Right ventricular metabolite levels in rats given PBS, vehicle or the WNK inhibitor WNK463 in monocrotaline pulmonary hypertension

The study examined whether WNK463 alters right ventricular metabolism in monocrotaline-induced pulmonary arterial hypertension in male rats. Monocrotaline injures the pulmonary vasculature, raising pulmonary pressure and forcing the right ventricle to hypertrophy. WNK463 is a small-molecule inhibitor of the WNK kinases, which control ion cotransporters through SPAK and OSR1. Rats received PBS as a control, the WNK463 vehicle, or WNK463 at 3 mg/kg, and right ventricular free walls were profiled by untargeted LC-MS.

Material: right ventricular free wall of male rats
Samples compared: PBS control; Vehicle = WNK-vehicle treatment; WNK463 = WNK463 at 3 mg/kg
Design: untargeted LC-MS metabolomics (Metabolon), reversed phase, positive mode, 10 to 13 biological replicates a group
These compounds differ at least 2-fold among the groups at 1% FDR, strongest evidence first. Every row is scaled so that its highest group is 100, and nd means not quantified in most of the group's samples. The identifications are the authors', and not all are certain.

| Name | PBS control | Vehicle | WNK463 |
| --- | --- | --- | --- |
| Putrescine | 18 | 100 | 93 |
| dTMP | 15 | 100 | 32 |
| PC 18:2/18:3 (tentative) | 100 | 23 | 22 |
| Pyruvic acid | 19 | 100 | 60 |
| PC 16:1/18:3 (tentative) | 100 | 25 | 27 |
| PE 18:2_18:2 (tentative) | 100 | 19 | 23 |
| Cer 18:0;O2/16:0 | 22 | 100 | 53 |
| 7-Ketodeoxycholic acid | 8 | 21 | 100 |
| PE 18:2/20:4 (tentative) | 100 | 29 | 48 |
| 3-(3-Hydroxyphenyl)propionic acid sulfate | 10 | 14 | 100 |
| N-Acetylaspartylglutamic acid | 30 | 100 | 80 |
| N,N-Dimethylalanine | 9 | 72 | 100 |
| 2-Methylcitric acid or Homocitric acid | 34 | 100 | 65 |
| Chenodeoxycholic acid | 33 | 14 | 100 |
| LPC 18:3 (tentative) | 100 | 35 | 49 |
| PC 18:2/18:2 | 100 | 29 | 29 |
| N1-Acetylspermidine or N8-Acetylspermidine | 36 | 100 | 76 |
| UDP-glucuronic acid | 29 | 100 | 55 |
| Methyl 4-hydroxybenzoate sulfate | 16 | 66 | 100 |
| N-Acetylputrescine | 33 | 100 | 100 |
| beta-Citrylglutamic acid | 28 | 100 | 56 |
| SM 18:2;O2/24:2 (tentative) | 33 | 100 | 40 |
| 4-Guanidinobutanoic acid | 100 | 35 | 43 |
| LPC 18:2 | 100 | 35 | 43 |
| HexCer 18:1;O2/16:0 | 26 | 100 | 46 |
| Sphinganine | 37 | 100 | 64 |
| 4-Ethylphenyl sulfate | 100 | 23 | 23 |
| 5-(Galactosylhydroxy)lysine | 34 | 100 | 53 |
| Pipecolic acid | 39 | 86 | 100 |
| dAMP | 34 | 100 | 76 |
| N-Acetylglycine | 41 | 76 | 100 |
| 3-Phenylpropanoic acid | 100 | 21 | 59 |
| IMP | 100 | 26 | 56 |
| 2-Naphthol sulfate | 25 | 96 | 100 |
| Anserine | 100 | 44 | 71 |
| C-Glycosyltryptophan | 40 | 100 | 55 |
| Hydroquinone sulfate | 100 | 39 | 32 |
| 7-HOCA | 32 | 23 | 100 |
| Bilirubin | 24 | 100 | 63 |
| N-Acetylglucosamine or N-Acetylgalactosamine | 39 | 100 | 34 |
| Carnosine | 100 | 46 | 60 |
| Mannonic acid (tentative) | 47 | 100 | 77 |
| PG 16:0_18:2 | 100 | 43 | 65 |
| SM 38:0;O2 (tentative) | 41 | 100 | 98 |
| Galactonic acid | 35 | 100 | 57 |
| PC 18:0/22:6 | 46 | 81 | 100 |
| UDP-N-acetylglucosamine or UDP-N-acetylgalactosamine | 42 | 100 | 64 |
| PE 18:1/18:2 (tentative) | 100 | 41 | 39 |
| Quinolinic acid | 59 | 100 | 32 |
| CDP-choline | 36 | 100 | 58 |
| PC 18:2/20:4 (tentative) | 100 | 50 | 79 |
| LPE 18:2 (tentative) | 100 | 36 | 65 |
| 3-Hydroxyadipic acid | 36 | 100 | 97 |
| 3-Hydroxyisobutyric acid | 38 | 100 | 76 |
| Hypotaurine | 100 | 74 | 49 |
| Daidzein sulfate | 100 | 34 | 31 |
| PC P-16:0/18:2 (tentative) | 100 | 46 | 35 |
| Cer 18:2;O2/16:0 (tentative) | 46 | 100 | 71 |
| Ophthalmic acid | 45 | 100 | 98 |
| Glycerophosphoserine (tentative) | 50 | 100 | 35 |
| Aspartic acid | 47 | 100 | 80 |
| Hexanoyltaurine | 100 | 36 | 39 |
| N-Acetylglucosamine 1-phosphate | 45 | 100 | 69 |
| 5-Methyluridine | 36 | 100 | 52 |
| 3-Hydroxybutyric acid | 31 | 88 | 100 |
| Cer 35:1;O2 (tentative) | 43 | 100 | 82 |
| S-(1,2-Dicarboxyethyl)glutathione | 31 | 100 | 57 |
| Taurocyamine | 100 | 76 | 38 |
| 2-Aminophenol sulfate | 100 | 49 | 43 |
| O-Sulfotyrosine | 45 | 100 | 65 |
| N-Acetylglucosamine 6-phosphate | 41 | 100 | 70 |
| Lactobacillic acid | 42 | 39 | 100 |
| Homostachydrine (tentative) | 34 | 100 | 81 |
| N-Acetyl-1-methylhistidine (tentative) | 34 | 100 | 44 |
| Sphinganine 1-phosphate | 37 | 100 | 69 |
| Spermidine | 37 | 100 | 77 |
| 2'-O-Methyluridine | 40 | 100 | 47 |
| gamma-Glutamyl-epsilon-lysine | 42 | 100 | 59 |
| 3-Amino-2-piperidone | 45 | 100 | 65 |
| Guanine | 46 | 100 | 65 |
| PE 16:0/18:2 | 100 | 63 | 49 |
| MG 22:6 (tentative) | 47 | 41 | 100 |
| MG 22:6 | 41 | 41 | 100 |
| Palmitoylcholine | 40 | 74 | 100 |
| Uric acid | 45 | 100 | 54 |
| Thymine | 45 | 100 | 45 |
| Xanthosine | 46 | 100 | 78 |
| Indoleacetic acid | 84 | 44 | 100 |
| FA 16:3 | 100 | 46 | 60 |
| MG 14:0 | 88 | 49 | 100 |

Putrescine, N-acetylputrescine and acetylspermidine peak in the vehicle group and stay high with WNK463, consistent with polyamine synthesis in a growing ventricle. Pyruvic acid also peaks in the vehicle group. Phospholipids carrying linoleate, such as PC 18:2/18:2 and PE 18:2_18:2, are highest in the PBS controls. The bile acids 7-ketodeoxycholic acid and chenodeoxycholic acid are highest in the WNK463 group, which may reflect a systemic or gut-derived effect of the drug rather than cardiac metabolism.